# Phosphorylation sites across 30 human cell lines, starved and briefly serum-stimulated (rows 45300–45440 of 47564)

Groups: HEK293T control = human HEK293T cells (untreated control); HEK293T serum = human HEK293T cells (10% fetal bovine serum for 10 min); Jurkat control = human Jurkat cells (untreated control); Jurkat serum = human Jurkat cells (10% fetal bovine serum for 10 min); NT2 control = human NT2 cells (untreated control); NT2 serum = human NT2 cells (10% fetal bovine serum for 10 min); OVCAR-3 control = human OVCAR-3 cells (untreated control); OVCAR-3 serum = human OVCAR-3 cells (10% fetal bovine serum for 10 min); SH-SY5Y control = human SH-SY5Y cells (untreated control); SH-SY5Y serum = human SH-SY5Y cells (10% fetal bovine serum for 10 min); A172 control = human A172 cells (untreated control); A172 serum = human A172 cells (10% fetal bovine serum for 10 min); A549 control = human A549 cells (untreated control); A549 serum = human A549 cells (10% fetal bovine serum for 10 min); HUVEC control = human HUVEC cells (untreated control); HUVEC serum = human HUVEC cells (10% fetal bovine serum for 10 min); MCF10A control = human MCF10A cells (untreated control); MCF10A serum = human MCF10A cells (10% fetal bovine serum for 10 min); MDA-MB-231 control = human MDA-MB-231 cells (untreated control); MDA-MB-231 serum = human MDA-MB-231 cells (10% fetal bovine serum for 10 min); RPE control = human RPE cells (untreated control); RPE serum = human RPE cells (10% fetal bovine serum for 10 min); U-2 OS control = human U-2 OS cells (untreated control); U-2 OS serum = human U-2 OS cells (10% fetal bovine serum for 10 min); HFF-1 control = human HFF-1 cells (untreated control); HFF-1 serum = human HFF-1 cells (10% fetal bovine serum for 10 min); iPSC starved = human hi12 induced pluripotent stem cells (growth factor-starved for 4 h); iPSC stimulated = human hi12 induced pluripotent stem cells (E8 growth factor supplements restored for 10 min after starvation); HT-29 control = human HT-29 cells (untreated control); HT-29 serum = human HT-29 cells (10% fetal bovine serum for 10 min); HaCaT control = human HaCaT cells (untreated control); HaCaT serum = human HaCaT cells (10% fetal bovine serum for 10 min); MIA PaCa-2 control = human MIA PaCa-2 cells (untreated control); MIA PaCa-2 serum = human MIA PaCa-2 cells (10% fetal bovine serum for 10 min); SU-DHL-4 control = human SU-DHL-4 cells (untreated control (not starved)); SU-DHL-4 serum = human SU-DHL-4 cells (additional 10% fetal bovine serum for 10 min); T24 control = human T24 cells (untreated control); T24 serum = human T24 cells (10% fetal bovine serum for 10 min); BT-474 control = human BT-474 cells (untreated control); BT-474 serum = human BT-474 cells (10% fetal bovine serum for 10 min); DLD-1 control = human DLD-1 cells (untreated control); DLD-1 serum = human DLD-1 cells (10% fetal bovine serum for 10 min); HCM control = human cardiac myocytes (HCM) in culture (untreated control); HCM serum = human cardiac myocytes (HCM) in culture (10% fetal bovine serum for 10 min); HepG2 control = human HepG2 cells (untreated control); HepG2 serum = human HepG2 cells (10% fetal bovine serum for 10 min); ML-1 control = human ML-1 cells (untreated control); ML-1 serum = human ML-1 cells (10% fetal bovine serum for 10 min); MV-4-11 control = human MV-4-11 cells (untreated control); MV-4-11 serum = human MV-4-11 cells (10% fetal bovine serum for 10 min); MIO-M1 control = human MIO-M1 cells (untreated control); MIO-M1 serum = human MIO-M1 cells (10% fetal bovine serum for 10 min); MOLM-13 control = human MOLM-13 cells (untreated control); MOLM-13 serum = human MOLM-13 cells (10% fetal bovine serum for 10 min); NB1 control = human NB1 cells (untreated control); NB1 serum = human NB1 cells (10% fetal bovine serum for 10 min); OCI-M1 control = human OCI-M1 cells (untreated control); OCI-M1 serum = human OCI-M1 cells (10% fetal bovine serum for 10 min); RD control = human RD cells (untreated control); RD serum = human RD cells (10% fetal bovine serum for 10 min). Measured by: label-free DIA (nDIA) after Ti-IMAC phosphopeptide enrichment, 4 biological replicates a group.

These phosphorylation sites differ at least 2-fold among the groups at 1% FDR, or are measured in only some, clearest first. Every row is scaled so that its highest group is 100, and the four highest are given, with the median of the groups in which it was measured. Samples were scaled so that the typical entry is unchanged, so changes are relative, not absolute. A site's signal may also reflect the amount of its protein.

HSPA4 S493, Heat shock 70 kDa protein 4 [P34932]	NB1 control (100), HEK293T serum (66), HepG2 serum (60), HEK293T control (47), median of 8 (46)
NFXL1 S404, NF-X1-type zinc finger protein NFXL1 [Q6ZNB6]	ML-1 control (100), ML-1 serum (87), MCF10A control (16), MCF10A serum (11)
SETDB1 Y526, Histone-lysine N-methyltransferase SETDB1 [Q15047]	NT2 control (100), NT2 serum (97), MIA PaCa-2 control (88), MIA PaCa-2 serum (54), median of 8 (41)
CAMSAP3 S635, Calmodulin-regulated spectrin-associated protein 3 [Q9P1Y5]	HepG2 serum (100), HEK293T control (36), HEK293T serum (21), OVCAR-3 control (19), median of 6 (19)
CHMP4C T80, Charged multivesicular body protein 4c [Q96CF2]	BT-474 control (100), BT-474 serum (17)
NUP214 T1137, Nuclear pore complex protein Nup214 [P35658]	RD serum (100), RD control (16)
CENPU S108, Centromere protein U [Q71F23]	SH-SY5Y control (100), SH-SY5Y serum (84), OVCAR-3 serum (36), OVCAR-3 control (17)
SMAP S15, Small acidic protein [O00193]	MOLM-13 serum (100), MOLM-13 control (83), HaCaT serum (34), HaCaT control (16)
MCM7 T664, DNA replication licensing factor MCM7 [P33993]	MOLM-13 serum (100), MOLM-13 control (92), OCI-M1 control (58), SU-DHL-4 control (54), median of 8 (44)
AMPD3 T109, AMP deaminase 3 [Q01432]	RD control (100), RD serum (11)
ZC3H14 S225, Zinc finger CCCH domain-containing protein 14 [Q6PJT7]	Jurkat control (100), SU-DHL-4 control (71), SU-DHL-4 serum (36), Jurkat serum (17)
CLDN6 S203, Claudin-6 [P56747]	iPSC stimulated (100), iPSC starved (94), NT2 control (18), NT2 serum (16)
H1-5 T48, Histone H1.5 [P16401]	Jurkat control (100), MV-4-11 control (89), Jurkat serum (87), SU-DHL-4 control (86), median of 8 (57)
SLC12A5 T6, Solute carrier family 12 member 5 [Q9H2X9]	ML-1 serum (100), ML-1 control (22)
RPS25 S74, Small ribosomal subunit protein eS25 [P62851]	MOLM-13 serum (100), MOLM-13 control (93), MV-4-11 serum (90), MV-4-11 control (90), median of 8 (55)
HAND2 T112, Heart- and neural crest derivatives-expressed protein 2 [P61296]	SH-SY5Y control (100), SH-SY5Y serum (91), NB1 serum (36), NB1 control (36)
AGAP1 S849, Arf-GAP with GTPase, ANK repeat and PH domain-containing protein 1 [Q9UPQ3]	OVCAR-3 serum (100), OVCAR-3 control (36), SH-SY5Y control (19), SH-SY5Y serum (10)
DENND5B T1078, DENN domain-containing protein 5B [Q6ZUT9]	ML-1 control (100), NT2 control (96), ML-1 serum (64), NT2 serum (60), median of 8 (56)
SPAG9 S649, C-Jun-amino-terminal kinase-interacting protein 4 [O60271]	HCM control (100), HCM serum (67), HEK293T control (17), HEK293T serum (15)
ENAH S477, Protein enabled homolog [Q8N8S7]	HaCaT control (100), HaCaT serum (13)
RAB36 S225, Ras-related protein Rab-36 [O95755]	OVCAR-3 serum (100), U-2 OS control (93), OVCAR-3 control (92), MDA-MB-231 control (60), median of 10 (51)
DDX39A T217, ATP-dependent RNA helicase DDX39A [O00148]	OCI-M1 control (100), SU-DHL-4 control (90), OCI-M1 serum (77), SU-DHL-4 serum (47), median of 6 (47)
SOAT1 T36, Sterol O-acyltransferase 1 [P35610]	T24 serum (100), T24 control (59), MIA PaCa-2 control (20), MIA PaCa-2 serum (12)
GNPTAB S778, N-acetylglucosamine-1-phosphotransferase subunits alpha/beta [Q3T906]	HCM control (100), HFF-1 serum (92), HFF-1 control (43), HepG2 serum (35), median of 6 (35)
RIMS2 S1398, Regulating synaptic membrane exocytosis protein 2 [Q9UQ26]	MDA-MB-231 control (100), MDA-MB-231 serum (88), BT-474 serum (40), BT-474 control (12)
ASS1 Y359, Argininosuccinate synthase [P00966]	NB1 control (100), NB1 serum (90), DLD-1 serum (84), DLD-1 control (80), median of 12 (54)
CNNM4 Y667, Metal transporter CNNM4 [Q6P4Q7]	A549 control (100), A549 serum (85), MCF10A serum (54), MCF10A control (16)
ANAPC5 S235, Anaphase-promoting complex subunit 5 [Q9UJX4]	MDA-MB-231 control (100), MDA-MB-231 serum (99), OCI-M1 control (58), HCM control (36), median of 6 (36)
PNPT1 S782, Polyribonucleotide nucleotidyltransferase 1, mitochondrial [Q8TCS8]	SH-SY5Y control (100), HT-29 serum (83), HepG2 control (61), DLD-1 serum (50), median of 12 (30)
ROBO2 S1325, Roundabout homolog 2 [Q9HCK4]	OCI-M1 serum (100), OCI-M1 control (76), HFF-1 control (51), HFF-1 serum (17)
FAM83E S324, Protein FAM83E [Q2M2I3]	BT-474 serum (100), BT-474 control (95), HT-29 serum (35), HT-29 control (34)
PCDH7 S982, Protocadherin-7 [O60245]	RD control (100), RD serum (77), ML-1 control (46), HEK293T serum (27), median of 8 (19)
NR3C1 S47, Glucocorticoid receptor [P04150]	MIO-M1 serum (100), MIO-M1 control (13)
EAF1 S41, ELL-associated factor 1 [Q96JC9]	BT-474 control (100), BT-474 serum (15)
GART T39, Trifunctional purine biosynthetic protein adenosine-3 [P22102]	MOLM-13 control (100), MOLM-13 serum (15)
RPS6KA2 S388, Ribosomal protein S6 kinase alpha-2 [Q15349]	RPE serum (100), RPE control (15)
SPRY1 Y89, Protein sprouty homolog 1 [O43609]	HCM serum (100), HCM control (94), MCF10A serum (74), MCF10A control (20)
PDS5A S1149, Sister chromatid cohesion protein PDS5 homolog A [Q29RF7]	MV-4-11 serum (100), MV-4-11 control (65), T24 control (65), T24 serum (47), median of 6 (47)
NUDT15 Y92, Nucleotide triphosphate diphosphatase NUDT15 [Q9NV35]	NB1 control (100), NB1 serum (97), MV-4-11 control (29), MV-4-11 serum (20), median of 6 (20)
PABPC5 S57, Polyadenylate-binding protein 5 [Q96DU9]	U-2 OS serum (100), U-2 OS control (87), RD control (52), NB1 control (48), median of 6 (48)
RASGRP2 S565, RAS guanyl-releasing protein 2 [Q7LDG7]	MV-4-11 serum (100), MV-4-11 control (86), MOLM-13 control (26), MOLM-13 serum (24)
MAST2 S106, Microtubule-associated serine/threonine-protein kinase 2 [Q6P0Q8]	HCM control (100), HCM serum (11)
WDR82 S126, WD repeat-containing protein 82 [Q6UXN9]	MOLM-13 serum (100), MOLM-13 control (43), OCI-M1 control (26), OCI-M1 serum (14)
SIPA1L2 T1276, Signal-induced proliferation-associated 1-like protein 2 [Q9P2F8]	OVCAR-3 serum (100), OVCAR-3 control (56), iPSC stimulated (56), iPSC starved (11)
RHBDF2 S117, Inactive rhomboid protein 2 [Q6PJF5]	OVCAR-3 serum (100), ML-1 control (63), OVCAR-3 control (25), ML-1 serum (18)
NUP50 S68, Nuclear pore complex protein Nup50 [Q9UKX7]	Jurkat control (100), DLD-1 serum (89), NT2 serum (66), NT2 control (65), median of 12 (43)
SMG8 S469, Nonsense-mediated mRNA decay factor SMG8 [Q8ND04]	U-2 OS serum (100), U-2 OS control (74), A172 serum (43), NT2 serum (38), median of 16 (22)
ATRX S2379, Transcriptional regulator ATRX [P46100]	SU-DHL-4 control (100), HT-29 serum (74), SU-DHL-4 serum (72), HT-29 control (68), median of 10 (30)
ZNF619 S531, Zinc finger protein 619 [Q8N2I2]	NB1 serum (100), MV-4-11 serum (95), DLD-1 serum (90), MV-4-11 control (85), median of 8 (52)
SHANK2 Y1201, SH3 and multiple ankyrin repeat domains protein 2 [Q9UPX8]	NT2 serum (100), NT2 control (11)
GRHL2 S219, Grainyhead-like protein 2 homolog [Q6ISB3]	HaCaT serum (100), HaCaT control (13)
CEP128 T304, Centrosomal protein of 128 kDa [Q6ZU80]	NB1 control (100), HFF-1 control (36), HFF-1 serum (32), NB1 serum (14)
CXXC1 S124, CXXC-type zinc finger protein 1 [Q9P0U4]	MIA PaCa-2 serum (100), MIA PaCa-2 control (14)
TRRAP T2065, Transformation/transcription domain-associated protein [Q9Y4A5]	iPSC starved (100), iPSC stimulated (67), HEK293T control (59), SH-SY5Y control (55), median of 8 (50)
CLASP2 S478, CLIP-associating protein 2 [O75122]	NB1 serum (100), NB1 control (13)
PPP4R1 S496, Serine/threonine-protein phosphatase 4 regulatory subunit 1 [Q8TF05]	HCM serum (100), BT-474 serum (86), BT-474 control (16), HCM control (15)
ARNT S355, Aryl hydrocarbon receptor nuclear translocator [P27540]	MOLM-13 serum (100), MOLM-13 control (14)
GPATCH8 T520, G patch domain-containing protein 8 [Q9UKJ3]	MIA PaCa-2 serum (100), MIA PaCa-2 control (67), HaCaT serum (37), HaCaT control (11)
TXLNG S520, Gamma-taxilin [Q9NUQ3]	HepG2 control (100), HepG2 serum (57), OCI-M1 serum (46), MV-4-11 serum (33), median of 8 (23)
PLEKHO2 T215, Pleckstrin homology domain-containing family O member 2 [Q8TD55]	MIA PaCa-2 control (100), MIA PaCa-2 serum (13)
IMMT S403, MICOS complex subunit MIC60 [Q16891]	MOLM-13 control (100), ML-1 control (53), MOLM-13 serum (44), ML-1 serum (42), median of 8 (37)
SP100 S456, Nuclear autoantigen Sp-100 [P23497]	BT-474 serum (100), BT-474 control (10)
GSE1 T1094, Genetic suppressor element 1 [Q14687]	MCF10A serum (100), MCF10A control (15)
MYO9A S1294, Unconventional myosin-IXa [B2RTY4]	HCM control (100), HCM serum (94), HT-29 serum (31), ML-1 serum (30), median of 6 (30)
PITX3 S57, Pituitary homeobox 3 [O75364]	NT2 control (100), NT2 serum (72), HCM control (13), HCM serum (11)
UBQLN4 S295, Ubiquilin-4 [Q9NRR5]	HaCaT serum (100), ML-1 serum (34), HaCaT control (20), ML-1 control (13)
RC3H1 T875, Roquin-1 [Q5TC82]	HaCaT serum (100), HaCaT control (12)
ARHGAP5 S540, Rho GTPase-activating protein 5 [Q13017]	MIA PaCa-2 serum (100), MIA PaCa-2 control (92), T24 control (90), HepG2 serum (88), median of 20 (55)
ANAPC4 S510, Anaphase-promoting complex subunit 4 [Q9UJX5]	MDA-MB-231 control (100), MDA-MB-231 serum (15)
ARHGAP11A S886, Rho GTPase-activating protein 11A [Q6P4F7]	RD control (100), OCI-M1 control (96), MV-4-11 control (84), RD serum (72), median of 12 (46)
VPS4A S97, Vacuolar protein sorting-associated protein 4A [Q9UN37]	SU-DHL-4 serum (100), SU-DHL-4 control (19)
CCDC157 S175, Coiled-coil domain-containing protein 157 [Q569K6]	Jurkat serum (100), ML-1 control (76), OVCAR-3 control (63), OVCAR-3 serum (55), median of 6 (55)
RASAL3 S787 and/or S790, RAS protein activator like-3 [Q86YV0]	SU-DHL-4 control (100), SU-DHL-4 serum (42), Jurkat control (19), Jurkat serum (11)
TTC14 S629, Tetratricopeptide repeat protein 14 [Q96N46]	SU-DHL-4 serum (100), SU-DHL-4 control (56), HaCaT serum (39), HaCaT control (12)
SORBS3 T45, Vinexin [O60504]	HFF-1 control (100), HCM control (50), HFF-1 serum (33), HCM serum (17)
KIZ S478, Centrosomal protein kizuna [Q2M2Z5]	HEK293T serum (100), SU-DHL-4 serum (73), DLD-1 control (72), OCI-M1 control (61), median of 24 (38)
RIMBP2 T662, RIMS-binding protein 2 [O15034]	SH-SY5Y control (100), NB1 control (80), SH-SY5Y serum (73), NB1 serum (36)
ALDOA S360, Fructose-bisphosphate aldolase A [P04075]	A549 control (100), A549 serum (84), ML-1 control (67), ML-1 serum (33), median of 6 (33)
YTHDC2 T246, 3'-5' RNA helicase YTHDC2 [Q9H6S0]	HaCaT control (100), HaCaT serum (81), SU-DHL-4 control (16), SU-DHL-4 serum (15)
TPR T1212, Nucleoprotein TPR [P12270]	SH-SY5Y control (100), SH-SY5Y serum (99), MCF10A control (38), iPSC starved (25), median of 8 (23)
GOT2 T166, Aspartate aminotransferase, mitochondrial [P00505]	HaCaT control (100), HaCaT serum (43), MIA PaCa-2 serum (37), SU-DHL-4 control (34), median of 8 (25)
CLASP1 T651, CLIP-associating protein 1 [Q7Z460]	RD control (100), RD serum (12)
TBC1D17 S312, TBC1 domain family member 17 [Q9HA65]	A172 control (100), A172 serum (50), T24 control (34), ML-1 serum (29), median of 10 (28)
DYNC1LI2 S383, Cytoplasmic dynein 1 light intermediate chain 2 [O43237]	SH-SY5Y control (100), OVCAR-3 control (89), SH-SY5Y serum (68), OVCAR-3 serum (53), median of 6 (53)
ITGB4 Y818, Integrin beta-4 [P16144]	HaCaT control (100), MCF10A serum (46), HaCaT serum (45), MCF10A control (16)
MINDY2 S66, Ubiquitin carboxyl-terminal hydrolase MINDY-2 [Q8NBR6]	MDA-MB-231 control (100), MDA-MB-231 serum (16)
ETV3 S198, ETS translocation variant 3 [P41162]	MCF10A serum (100), MCF10A control (12)
MBD5 S274, Methyl-CpG-binding domain protein 5 [Q9P267]	HT-29 serum (100), HT-29 control (10)
AKAP8 S124, A-kinase anchor protein 8 [O43823]	NT2 serum (100), iPSC starved (64), NT2 control (57), OVCAR-3 serum (29), median of 6 (29)
SEC16A S781, Protein transport protein Sec16A [O15027]	BT-474 control (100), BT-474 serum (37), RD serum (14), RD control (12)
ZFPM1 Y383, Zinc finger protein ZFPM1 [Q8IX07]	T24 control (100), T24 serum (38), U-2 OS serum (22), U-2 OS control (11)
CBLB Y665, E3 ubiquitin-protein ligase CBL-B [Q13191]	SU-DHL-4 serum (100), HT-29 control (34), SH-SY5Y serum (27), HT-29 serum (25), median of 6 (25)
FEN1 S255, Flap endonuclease 1 [P39748]	SU-DHL-4 control (100), SU-DHL-4 serum (98), MOLM-13 control (63), MOLM-13 serum (40), median of 6 (40)
AHNAK2 S1350, Protein AHNAK2 [Q8IVF2]	HFF-1 control (100), MIO-M1 control (26), HFF-1 serum (15), MIO-M1 serum (13)
ITM2C S22, Integral membrane protein 2C [Q9NQX7]	RD control (100), RD serum (17)
CENPF S2952, Centromere protein F [P49454]	OVCAR-3 control (100), OVCAR-3 serum (85), MIA PaCa-2 control (56), MIA PaCa-2 serum (18)
ZNF609 S392, Zinc finger protein 609 [O15014]	HaCaT serum (100), A172 control (93), A172 serum (90), MDA-MB-231 serum (38), median of 6 (38)
USP47 S1221, Ubiquitin carboxyl-terminal hydrolase 47 [Q96K76]	DLD-1 control (100), DLD-1 serum (73), A172 serum (70), MOLM-13 control (45), median of 12 (39)
FTSJ1 Y199, tRNA (cytidine(32)/guanosine(34)-2'-O)-methyltransferase [Q9UET6]	MOLM-13 control (100), MOLM-13 serum (12)
ZNF354A S158, Zinc finger protein 354A [O60765]	MCF10A serum (100), MCF10A control (11)
PIK3C3 S586, Phosphatidylinositol 3-kinase catalytic subunit type 3 [Q8NEB9]	MOLM-13 control (100), MOLM-13 serum (14)
DGKZ Y748, Diacylglycerol kinase zeta [Q13574]	MV-4-11 serum (100), MV-4-11 control (10)
ATXN2L Y277, Ataxin-2-like protein [Q8WWM7]	Jurkat control (100), Jurkat serum (69), U-2 OS control (55), U-2 OS serum (45), median of 6 (45)
ZKSCAN1 S216, Zinc finger protein with KRAB and SCAN domains 1 [P17029]	MOLM-13 control (100), MOLM-13 serum (14)
CUL4B S93, Cullin-4B [Q13620]	NB1 serum (100), NB1 control (11)
CCDC6 S249, Coiled-coil domain-containing protein 6 [Q16204]	BT-474 control (100), BT-474 serum (89), RD serum (40), RD control (20)
ARHGEF7 S591, Rho guanine nucleotide exchange factor 7 [Q14155]	HUVEC control (100), HUVEC serum (14)
RIN2 T332, Ras and Rab interactor 2 [Q8WYP3]	T24 serum (100), T24 control (11)
PDE12 S184, 2',5'-phosphodiesterase 12 [Q6L8Q7]	MOLM-13 control (100), MOLM-13 serum (73), SU-DHL-4 control (55), SU-DHL-4 serum (45), median of 6 (45)
CXADR Y318, Coxsackievirus and adenovirus receptor [P78310]	iPSC starved (100), NT2 control (87), iPSC stimulated (79), NT2 serum (67), median of 6 (67)
DOCK4 S1921, Dedicator of cytokinesis protein 4 [Q8N1I0]	HUVEC serum (100), ML-1 serum (54), ML-1 control (36), HUVEC control (14)
SHANK2 S1656, SH3 and multiple ankyrin repeat domains protein 2 [Q9UPX8]	BT-474 control (100), BT-474 serum (24)
HNRNPK S91, Heterogeneous nuclear ribonucleoprotein K [P61978]	MOLM-13 control (100), MOLM-13 serum (16)
SNX5 S60, Sorting nexin-5 [Q9Y5X3]	Jurkat control (100), iPSC starved (84), iPSC stimulated (78), Jurkat serum (75), median of 6 (75)
KIAA1217 Y490, Sickle tail protein homolog [Q5T5P2]	HaCaT control (100), HaCaT serum (12)
CHORDC1 S55, Cysteine and histidine-rich domain-containing protein 1 [Q9UHD1]	NT2 serum (100), OVCAR-3 control (30), OVCAR-3 serum (20), NT2 control (10)
AHNAK T1595, Neuroblast differentiation-associated protein AHNAK [Q09666]	HFF-1 serum (100), HFF-1 control (45), HCM serum (22), HCM control (12)
KLC4 S18, Kinesin light chain 4 [Q9NSK0]	HepG2 serum (100), HepG2 control (44), HT-29 control (24), SU-DHL-4 serum (22), median of 6 (22)
SLC19A1 S503, Reduced folate transporter [P41440]	OCI-M1 control (100), OCI-M1 serum (94), Jurkat serum (72), iPSC stimulated (69), median of 8 (51)
MYD88 S34, Myeloid differentiation primary response protein MyD88 [Q99836]	MOLM-13 control (100), MOLM-13 serum (95), SU-DHL-4 control (83), OCI-M1 control (74), median of 10 (40)
NFATC2IP S47, NFATC2-interacting protein [Q8NCF5]	Jurkat serum (100), Jurkat control (18)
RHBDF1 S283, Inactive rhomboid protein 1 [Q96CC6]	U-2 OS serum (100), U-2 OS control (11)
CDC5L S253, Cell division cycle 5-like protein [Q99459]	HEK293T control (100), HEK293T serum (13)
VCPIP1 S131, Deubiquitinating protein VCPIP1 [Q96JH7]	SU-DHL-4 control (100), MOLM-13 serum (98), MOLM-13 control (93), SU-DHL-4 serum (64), median of 6 (64)
HASPIN Y442, Serine/threonine-protein kinase haspin [Q8TF76]	SU-DHL-4 serum (100), SU-DHL-4 control (79), MV-4-11 serum (65), MV-4-11 control (60), median of 12 (32)
AHI1 T48, Jouberin [Q8N157]	SH-SY5Y control (100), Jurkat control (49), OVCAR-3 serum (44), OVCAR-3 control (39), median of 10 (26)
VWA5B1 S700, von Willebrand factor A domain-containing protein 5B1 [Q5TIE3]	ML-1 control (100), ML-1 serum (13)
FBRSL1 S340, Fibrosin-1-like protein [Q9HCM7]	MV-4-11 control (100), OCI-M1 control (77), BT-474 serum (67), MV-4-11 serum (64), median of 8 (61)
REL S516, Proto-oncogene c-Rel [Q04864]	MCF10A serum (100), MCF10A control (18)
ARID5B S544, AT-rich interactive domain-containing protein 5B [Q14865]	HFF-1 serum (100), HFF-1 control (14)
BEND4 S123, BEN domain-containing protein 4 [Q6ZU67]	Jurkat control (100), SU-DHL-4 control (89), NB1 serum (84), NB1 control (68), median of 10 (44)
ZNF48 S463 and/or S464, Zinc finger protein 48 [Q96MX3]	SH-SY5Y control (100), SH-SY5Y serum (12)
GTF2E2 T19, Transcription initiation factor IIE subunit beta [P29084]	OCI-M1 serum (100), NB1 serum (92), RD serum (91), OCI-M1 control (88), median of 18 (67)
CENPC T446, Centromere protein C [Q03188]	OCI-M1 control (100), OCI-M1 serum (10)
APPL1 S691, DCC-interacting protein 13-alpha [Q9UKG1]	MOLM-13 serum (100), MOLM-13 control (73), RD serum (39), RD control (16)
HSPB1 Y73, Heat shock protein beta-1 [P04792]	MCF10A control (100), MIO-M1 serum (93), MIO-M1 control (59), MCF10A serum (11)
PRKCD T609, Protein kinase C delta type [Q05655]	MV-4-11 serum (100), MV-4-11 control (74), SU-DHL-4 control (37), MOLM-13 serum (33), median of 6 (33)
TFG Y399, Protein TFG [Q92734]	MCF10A serum (100), MCF10A control (12)
RALGAPB T1310, Ral GTPase-activating protein subunit beta [Q86X10]	SH-SY5Y control (100), T24 control (67), Jurkat serum (37), SH-SY5Y serum (33), median of 8 (31)
EEF1G T411, Elongation factor 1-gamma [P26641]	MOLM-13 control (100), MOLM-13 serum (93), RD control (71), MV-4-11 serum (52), median of 10 (44)
MYLK T331, Myosin light chain kinase, smooth muscle [Q15746]	HFF-1 control (100), HFF-1 serum (20)